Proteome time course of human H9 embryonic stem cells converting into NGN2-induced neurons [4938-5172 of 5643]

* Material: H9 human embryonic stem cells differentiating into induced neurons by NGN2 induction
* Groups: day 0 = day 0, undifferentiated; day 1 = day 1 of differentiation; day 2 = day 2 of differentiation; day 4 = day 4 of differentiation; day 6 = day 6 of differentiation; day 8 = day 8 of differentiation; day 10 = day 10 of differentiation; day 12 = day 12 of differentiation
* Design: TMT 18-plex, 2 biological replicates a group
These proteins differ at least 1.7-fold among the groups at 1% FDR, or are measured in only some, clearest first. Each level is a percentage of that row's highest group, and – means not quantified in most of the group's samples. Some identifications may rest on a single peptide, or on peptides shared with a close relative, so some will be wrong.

gene name	description	day 0	day 1	day 2	day 4	day 6	day 8	day 10	day 12
TBC1D10A	TBC1 domain family member 10A	53	59	62	69	78	90	97	100
NOL8	Nucleolar protein 8	100	59	60	73	67	46	45	53
PHIP	PH-interacting protein	100	71	54	52	53	77	66	65
RPSA	Small ribosomal subunit protein uS2	86	100	76	65	63	65	57	57
RALGAPA2	Ral GTPase-activating protein subunit alpha-2	57	53	71	73	87	63	64	100
SGMS1	Phosphatidylcholine:ceramide cholinephosphotransferase 1	100	80	74	52	34	46	51	55
AREL1	Apoptosis-resistant E3 ubiquitin protein ligase 1	51	64	71	80	86	98	99	100
ZNF627	Zinc finger protein 627	50	54	51	89	100	86	73	85
POMGNT1	Protein O-linked-mannose beta-1,2-N-acetylglucosaminyltransferase 1	46	75	89	97	100	95	81	81
EEA1	Early endosome antigen 1	57	69	83	100	89	86	84	72
DKK3	Dickkopf-related protein 3	83	78	78	45	56	57	63	100
SPATA20	Spermatogenesis-associated protein 20	71	82	96	100	79	82	68	57
TBC1D16	TBC1 domain family member 16	67	50	78	59	75	70	84	100
HDAC4	Histone deacetylase 4	77	50	61	53	68	91	100	99
JPT1	Jupiter microtubule associated homolog 1	58	60	45	53	60	79	78	100
ABRAXAS2	BRISC complex subunit Abraxas 2	53	64	61	68	79	91	95	100
ELOA	Elongin-A	100	59	51	76	86	57	55	55
TMEM115	Transmembrane protein 115	83	100	96	65	58	56	59	54
TMEM165	Putative divalent cation/proton antiporter TMEM165	48	100	89	83	68	47	46	39
ORC5	Origin recognition complex subunit 5	100	92	76	68	66	61	54	60
DCBLD2	Discoidin, CUB and LCCL domain-containing protein 2	99	89	100	91	82	60	58	57
FAM120C	Constitutive coactivator of PPAR-gamma-like protein 2	50	66	100	93	78	75	70	65
ALKBH2	DNA oxidative demethylase ALKBH2	100	68	77	84	99	60	49	69
WDR7	WD repeat-containing protein 7	53	61	73	73	77	87	98	100
ABRACL	Costars family protein ABRACL	96	100	74	61	51	49	47	50
FAM136A	Protein FAM136A	100	91	78	84	79	59	56	55
DPAGT1	UDP-N-acetylglucosamine--dolichyl-phosphate N-acetylglucosaminephosphotransferase	100	73	66	52	57	59	66	67
CHKB	Choline/ethanolamine kinase	79	57	64	70	73	97	100	88
ZBTB12	Zinc finger and BTB domain-containing protein 12	100	60	54	84	96	95	94	99
GIGYF2	GRB10-interacting GYF protein 2	100	86	83	70	63	74	74	55
STX4	Syntaxin-4	100	78	65	58	56	53	65	58
DCAF10	DDB1- and CUL4-associated factor 10	44	55	82	100	82	74	72	76
USP5	Ubiquitin carboxyl-terminal hydrolase 5	51	63	70	84	90	85	81	100
SRGAP2	SLIT-ROBO Rho GTPase-activating protein 2	72	65	80	88	100	50	58	70
RAP2A	Ras-related protein Rap-2a	55	63	62	75	78	98	91	100
TRMT6	tRNA (adenine(58)-N(1))-methyltransferase non-catalytic subunit TRM6	100	76	68	69	59	74	64	54
GMPPA	Mannose-1-phosphate guanylyltransferase regulatory subunit alpha	100	82	85	61	50	62	62	55
STIMATE	Store-operated calcium entry regulator STIMATE	74	46	58	51	46	93	100	89
CDK12	Cyclin-dependent kinase 12	100	82	71	86	64	50	52	64
SKI	Ski oncogene	48	79	100	75	62	79	51	51
ZNF451	E3 SUMO-protein ligase ZNF451	100	71	78	80	61	54	44	44
UBAC2	Ubiquitin-associated domain-containing protein 2	56	100	97	76	84	51	44	73
N4BP2L1	NEDD4-binding protein 2-like 1	76	100	77	56	53	42	37	41
IFFO1	Non-homologous end joining factor IFFO1	46	41	48	49	62	77	89	100
MPC1	Mitochondrial pyruvate carrier 1	70	40	58	72	66	85	100	59
RAC1	Ras-related C3 botulinum toxin substrate 1	50	65	83	85	92	71	83	100
SAFB2	Scaffold attachment factor B2	100	72	61	57	58	60	58	57
BARGIN	Bargin	100	69	71	77	64	55	57	61
BAG2	BAG family molecular chaperone regulator 2	98	100	82	65	56	62	54	53
SLC12A4	Solute carrier family 12 member 4	60	57	81	100	66	67	62	55
COX7A2L	Cytochrome c oxidase subunit 7A2-like, mitochondrial	55	61	62	82	100	88	84	93
TYW5	tRNA wybutosine-synthesizing protein 5	100	97	88	84	66	70	57	65
NUAK1	NUAK family SNF1-like kinase 1	41	68	54	100	99	59	65	62
SCO1	Protein SCO1 homolog, mitochondrial	100	84	72	84	85	47	47	57
LMLN	Leishmanolysin-like peptidase	56	67	65	70	82	92	100	93
CCDC97	Coiled-coil domain-containing protein 97	43	69	55	79	84	96	100	82
RAI14	Ankycorbin	81	47	63	78	82	61	82	100
RITA1	RBPJ-interacting and tubulin-associated protein 1	100	68	61	56	57	51	42	51
TBL1X	F-box-like/WD repeat-containing protein TBL1X	100	76	54	71	87	66	77	79
PPM1B	Protein phosphatase 1B	100	67	55	87	68	85	81	89
H2AX	Histone H2AX	53	59	62	53	53	100	95	80
SMG5	Nonsense-mediated mRNA decay factor SMG5	100	89	65	54	55	65	65	69
ERP29	Endoplasmic reticulum resident protein 29	88	92	100	69	65	63	57	53
ATP6V1E1	V-type proton ATPase subunit E 1	56	60	70	80	81	86	99	100
RRAGB	Ras-related GTP-binding protein B	57	71	79	100	97	93	97	98
FRRS1	Ferric-chelate reductase 1	49	70	84	87	82	100	88	80
PLEKHG3	Pleckstrin homology domain-containing family G member 3	78	94	100	74	77	68	62	51
ACAA1	3-ketoacyl-CoA thiolase, peroxisomal	49	62	100	71	58	73	73	70
SART1	U4/U6.U5 tri-snRNP-associated protein 1	100	60	55	65	69	47	58	77
SETDB1	Histone-lysine N-methyltransferase SETDB1	100	93	69	74	76	67	54	69
GNB5	Guanine nucleotide-binding protein subunit beta-5	60	61	81	56	66	76	92	100
SDF2L1	Stromal cell-derived factor 2-like protein 1	100	67	75	58	55	71	69	61
PFDN5	Prefoldin subunit 5	38	51	60	75	100	60	68	72
ALKBH8	tRNA (carboxymethyluridine(34)-5-O)-methyltransferase ALKBH8	100	97	79	63	59	64	54	50
TCEAL9	Transcription elongation factor A protein-like 9	90	100	89	75	70	57	55	62
ARMCX5	Armadillo repeat-containing X-linked protein 5	100	76	49	57	61	81	75	64
ITSN2	Intersectin-2	56	95	97	100	78	79	71	69
ZNHIT6	Box C/D snoRNA protein 1	70	100	61	66	66	60	51	48
GPATCH8	G patch domain-containing protein 8	100	57	53	62	66	47	77	68
RABGEF1	Rab5 GDP/GTP exchange factor	56	56	65	73	80	89	95	100
PDK1	[Pyruvate dehydrogenase (acetyl-transferring)] kinase isozyme 1, mitochondrial	73	51	65	88	74	100	95	85
MRPS6	Small ribosomal subunit protein bS6m	100	81	72	75	70	69	62	53
FAIM	Fas apoptotic inhibitory molecule 1	64	57	55	51	52	87	93	100
ZNF202	Zinc finger protein 202	100	57	45	51	54	64	61	73
FAM120B	Constitutive coactivator of peroxisome proliferator-activated receptor gamma	52	95	100	87	81	75	73	78
BICD2	Protein bicaudal D homolog 2	73	72	100	74	67	58	58	52
PIBF1	Progesterone-induced-blocking factor 1	100	55	58	70	64	63	61	60
PPAN	Suppressor of SWI4 1 homolog	100	51	48	40	36	34	37	32
FRG1	Protein FRG1	100	54	52	79	100	49	44	61
ATP11C	Phospholipid-transporting ATPase IG	100	71	58	59	72	72	76	79
UBE2H	Ubiquitin-conjugating enzyme E2 H	77	57	61	68	71	88	93	100
SLX4	Structure-specific endonuclease subunit SLX4	76	100	99	71	72	57	41	71
PNN	Pinin	100	51	51	59	63	50	58	68
PTGES3	Prostaglandin E synthase 3	88	100	92	69	56	64	57	65
ZNF43	Zinc finger protein 43	100	70	51	60	61	77	74	73
CKMT1A	Creatine kinase U-type, mitochondrial	100	96	72	57	53	62	67	62
FBRS	Probable fibrosin-1	49	78	74	89	95	100	93	92
ERP44	Endoplasmic reticulum resident protein 44	54	83	95	87	77	100	91	84
PI4KB	Phosphatidylinositol 4-kinase beta	57	78	90	92	90	91	88	100
VRK3	Serine/threonine-protein kinase VRK3	100	70	74	72	70	71	58	49
DCTN5	Dynactin subunit 5	47	56	63	67	74	83	92	100
FBXW8	F-box/WD repeat-containing protein 8	51	61	74	75	81	100	87	71
TAF5	Transcription initiation factor TFIID subunit 5	100	70	62	57	54	55	57	61
SLAIN2	SLAIN motif-containing protein 2	54	61	59	72	88	70	80	100
HTATSF1	17S U2 SnRNP complex component HTATSF1	57	64	70	97	100	98	95	92
MRPL41	Large ribosomal subunit protein mL41	100	64	71	72	64	87	88	55
BAZ2B	Bromodomain adjacent to zinc finger domain protein 2B	54	64	51	51	59	90	91	100
MTHFD2	Bifunctional methylenetetrahydrofolate dehydrogenase/cyclohydrolase, mitochondrial	85	100	83	57	67	78	82	69
PRPF6	Pre-mRNA-processing factor 6	100	57	51	71	79	61	72	84
STK24	Serine/threonine-protein kinase 24	100	71	63	59	56	56	58	63
CDK11B	Cyclin-dependent kinase 11B	100	84	76	81	88	54	56	81
PUF60	Poly(U)-binding-splicing factor PUF60	100	49	57	60	66	57	60	64
VPS39	Vam6/Vps39-like protein	54	75	94	92	88	85	88	100
UTRN	Utrophin	100	79	73	73	81	65	63	58
GLDC	Glycine dehydrogenase (decarboxylating), mitochondrial	82	59	57	74	91	100	86	66
NUDT16	U8 snoRNA-decapping enzyme	54	68	97	100	93	97	97	86
CAPZA2	F-actin-capping protein subunit alpha-2	56	63	74	74	73	89	95	100
MLH1	DNA mismatch repair protein Mlh1	100	81	77	76	70	67	63	58
TRAPPC14	Trafficking protein particle complex subunit 14	51	52	50	52	57	100	95	91
PCCB	Propionyl-CoA carboxylase beta chain, mitochondrial	73	54	59	71	77	97	100	95
MYL9	Myosin regulatory light polypeptide 9	87	100	86	80	76	66	55	76
NCR3LG1	Natural cytotoxicity triggering receptor 3 ligand 1	55	77	83	100	78	67	73	56
CPSF2	Cleavage and polyadenylation specificity factor subunit 2	100	80	72	67	60	63	57	58
PFKFB4	6-phosphofructo-2-kinase/fructose-2,6-bisphosphatase 4	62	56	100	67	62	61	65	79
TTBK2	Tau-tubulin kinase 2	56	49	82	66	85	74	75	100
GNAI1	Guanine nucleotide-binding protein G(i) subunit alpha-1	53	52	52	65	70	82	89	100
IRF3	Interferon regulatory factor 3	100	86	83	56	49	65	64	50
CHD1L	Chromodomain-helicase-DNA-binding protein 1-like	100	85	79	75	76	76	70	56
ADPRH	ADP-ribosylhydrolase ARH1	100	80	72	70	58	70	61	57
NINL	Ninein-like protein	100	60	48	57	70	65	57	53
HDAC1	Histone deacetylase 1	64	80	100	92	63	78	68	48
ADGRL2	Adhesion G protein-coupled receptor L2	49	46	49	93	100	73	72	74
DNAJC9	DnaJ homolog subfamily C member 9	57	65	62	54	55	100	85	76
RBM34	RNA-binding protein 34	94	59	55	58	66	100	93	97
MFN2	Mitofusin-2	68	66	54	63	71	79	79	100
ERGIC2	Endoplasmic reticulum-Golgi intermediate compartment protein 2	71	53	60	66	69	99	100	76
ACY1	Aminoacylase-1	69	67	73	100	85	76	69	57
MED23	Mediator of RNA polymerase II transcription subunit 23	62	55	59	100	97	66	71	83
MYADM	Myeloid-associated differentiation marker	100	97	88	95	97	60	51	68
HYKK	Hydroxylysine kinase	48	57	65	68	74	90	93	100
AMDHD2	N-acetylglucosamine-6-phosphate deacetylase	100	88	73	63	56	52	62	63
MCF2L	Guanine nucleotide exchange factor DBS	93	91	88	56	58	69	76	100
CCDC174	Coiled-coil domain-containing protein 174	98	70	80	93	100	57	59	73
PNMA8A	Paraneoplastic antigen-like protein 8A	100	68	84	86	68	72	50	63
ERCC2	General transcription and DNA repair factor IIH helicase subunit XPD	100	80	61	57	61	56	47	52
HIP1	Huntingtin-interacting protein 1	55	82	84	81	100	96	79	78
DCAF11	DDB1- and CUL4-associated factor 11	79	88	100	68	54	63	61	55
UBE2E3	Ubiquitin-conjugating enzyme E2 E3	54	80	92	100	84	87	91	93
GTF2H3	General transcription factor IIH subunit 3	100	80	68	84	89	54	59	64
PTRH2	Peptidyl-tRNA hydrolase 2, mitochondrial	100	100	91	68	54	59	63	53
EXOC8	Exocyst complex component 8	54	72	71	79	82	82	90	100
LIMK2	LIM domain kinase 2	100	99	84	72	74	56	57	52
MTMR3	Phosphatidylinositol-3,5-bisphosphate 3-phosphatase MTMR3	57	64	80	86	93	100	97	89
SLC25A17	Peroxisomal membrane protein PMP34	100	94	88	71	80	55	70	69
SELENOH	Selenoprotein H	68	64	71	91	100	58	51	65
NFX1	Transcriptional repressor NF-X1	69	51	51	64	74	80	87	100
NDUFA13	NADH dehydrogenase [ubiquinone] 1 alpha subcomplex subunit 13	62	53	55	69	77	86	100	99
PATZ1	POZ-, AT hook-, and zinc finger-containing protein 1	100	64	56	70	85	88	73	71
ZNF48	Zinc finger protein 48	100	57	49	60	70	67	61	68
AGAP1	Arf-GAP with GTPase, ANK repeat and PH domain-containing protein 1	56	52	66	84	89	83	87	100
PGPEP1	Pyroglutamyl-peptidase 1	100	77	65	57	55	75	80	70
EXOSC10	Exosome complex component 10	100	84	94	91	95	64	58	76
CRADD	Death domain-containing protein CRADD	49	54	73	93	91	93	100	90
PCDHA8	Protocadherin alpha-8	75	58	46	56	67	62	83	100
IFT20	Intraflagellar transport protein 20 homolog	48	63	63	81	100	74	77	88
CHCHD4	Mitochondrial intermembrane space import and assembly protein 40	46	91	79	83	97	100	82	83
USP14	Ubiquitin carboxyl-terminal hydrolase 14	100	67	62	58	49	78	68	56
BCL7C	B-cell CLL/lymphoma 7 protein family member C	47	58	65	81	97	83	98	100
MKRN1	E3 ubiquitin-protein ligase makorin-1	68	61	56	64	70	86	100	100
MIS12	Protein MIS12 homolog	52	82	100	87	96	71	77	79
MOSPD2	Motile sperm domain-containing protein 2	63	100	93	95	91	72	51	65
IP6K1	Inositol hexakisphosphate kinase 1	65	57	64	71	77	79	88	100
MTFMT	Methionyl-tRNA formyltransferase, mitochondrial	80	88	95	100	90	60	52	67
VRK1	Isoform of Q99986, Serine/threonine-protein kinase VRK1	61	100	84	68	53	79	61	62
H2AC18	Histone H2A type 2-A	71	62	69	56	62	100	85	85
UBE2G2	Ubiquitin-conjugating enzyme E2 G2	53	100	89	63	80	96	100	93
PIH1D1	PIH1 domain-containing protein 1	100	81	74	58	55	61	60	55
YWHAZ	14-3-3 protein zeta/delta	33	47	59	65	50	66	100	90
IRF2	Interferon regulatory factor 2	100	47	47	58	67	71	65	69
SGSM3	Small G protein signaling modulator 3	52	72	93	79	88	100	89	100
ACAD9	Complex I assembly factor ACAD9, mitochondrial	57	62	76	90	99	98	100	93
TMED4	Transmembrane emp24 domain-containing protein 4	56	57	71	87	84	96	100	93
BMP2K	BMP-2-inducible protein kinase	57	91	100	76	67	58	70	57
MRPS28	Small ribosomal subunit protein bS1m	100	84	68	63	56	62	60	49
TPD52	Tumor protein D52	100	86	91	76	63	57	58	65
PCYT1B	Choline-phosphate cytidylyltransferase B	100	92	82	69	60	66	57	59
ZNF829	Zinc finger protein 829	58	100	36	32	48	62	62	55
ORC6	Origin recognition complex subunit 6	67	100	99	58	67	55	70	55
PIK3R3	Phosphatidylinositol 3-kinase regulatory subunit gamma	53	60	59	58	67	92	100	99
CHTOP	Chromatin target of PRMT1 protein	81	57	59	74	80	90	94	100
RADIL	Ras-associating and dilute domain-containing protein	49	66	100	59	58	67	78	89
GPX7	Glutathione peroxidase 7	95	100	97	57	49	70	64	60
NDEL1	Nuclear distribution protein nudE-like 1	88	59	54	50	72	74	96	100
MNT	Max-binding protein MNT	81	57	50	72	87	100	91	95
ADA2	Adenosine deaminase 2	95	56	62	89	83	93	84	100
PPID	Peptidyl-prolyl cis-trans isomerase D	100	80	69	65	63	60	60	58
ITPKA	Inositol-trisphosphate 3-kinase A	35	76	100	41	55	40	39	60
HMBOX1	Homeobox-containing protein 1	50	62	71	74	84	100	97	97
SOX12	Transcription factor SOX-12	100	58	62	77	76	55	66	75
COX10	Protoheme IX farnesyltransferase, mitochondrial	81	74	87	100	94	90	82	47
GLOD4	Glyoxalase domain-containing protein 4	56	55	59	72	82	96	100	95
SAMD8	Sphingomyelin synthase-related protein 1	40	65	88	80	76	78	74	100
IDH3B	Isocitrate dehydrogenase [NAD] subunit beta, mitochondrial	57	73	100	95	56	91	91	79
BCKDHB	2-oxoisovalerate dehydrogenase subunit beta, mitochondrial	44	67	84	100	76	78	82	72
UHRF2	E3 ubiquitin-protein ligase UHRF2	100	89	83	59	57	72	61	57
CALCOCO1	Calcium-binding and coiled-coil domain-containing protein 1	51	92	66	74	69	94	94	100
UBL3	Ubiquitin-like protein 3	66	100	88	71	57	50	57	56
UBAC1	Ubiquitin-associated domain-containing protein 1	55	78	98	95	100	42	41	65
ZNF629	Zinc finger protein 629	68	67	58	71	88	89	80	100
TRIM27	Zinc finger protein RFP	100	71	52	67	71	71	75	79
MIB1	E3 ubiquitin-protein ligase MIB1	56	73	72	100	92	74	80	80
GCLM	Glutamate--cysteine ligase regulatory subunit	97	100	73	56	53	55	55	56
LSM4	U6 snRNA-associated Sm-like protein LSm4	49	65	67	76	71	85	99	100
ACVR1	Activin receptor type-1	52	52	65	100	81	82	86	74
MOB1B	MOB kinase activator 1B	48	76	94	100	89	59	53	81
ATOX1	Copper transport protein ATOX1	44	50	65	84	84	85	100	97
RADX	RPA-related protein RADX	49	72	75	96	100	82	85	78
MECR	Enoyl-[acyl-carrier-protein] reductase, mitochondrial	53	51	80	96	78	100	91	96
TXNDC11	Thioredoxin domain-containing protein 11	56	72	61	79	83	100	87	80
BFAR	Bifunctional apoptosis regulator	100	73	57	59	57	67	68	73
DACT1	Dapper homolog 1	97	54	54	92	100	62	64	62
COQ6	Ubiquinone biosynthesis monooxygenase COQ6, mitochondrial	62	54	63	76	72	99	100	88
TSC22D1	TSC22 domain family protein 1	98	89	70	54	73	90	93	100
POGZ	Pogo transposable element with ZNF domain	100	83	63	55	62	82	80	82
MMAA	Methylmalonic aciduria type A protein, mitochondrial	63	53	57	74	80	99	100	91
SIX5	Homeobox protein SIX5	80	71	74	100	94	73	60	51
RAP2B	Ras-related protein Rap-2b	55	52	61	100	77	76	75	74
WBP11	WW domain-binding protein 11	95	78	67	89	100	54	65	84
CEP89	Centrosomal protein of 89 kDa	100	50	56	53	68	57	57	67
R3HCC1	R3H and coiled-coil domain-containing protein 1	56	68	88	97	91	85	93	100
CASP7	Caspase-7	50	55	90	83	84	100	89	66
FAM193B	Protein FAM193B	100	66	70	49	56	53	56	54
C8orf82	UPF0598 protein C8orf82	58	56	55	62	66	96	100	95
BOD1L1	Biorientation of chromosomes in cell division protein 1-like 1	100	75	66	71	64	57	62	64
POC5	Centrosomal protein POC5	71	100	76	54	65	66	68	63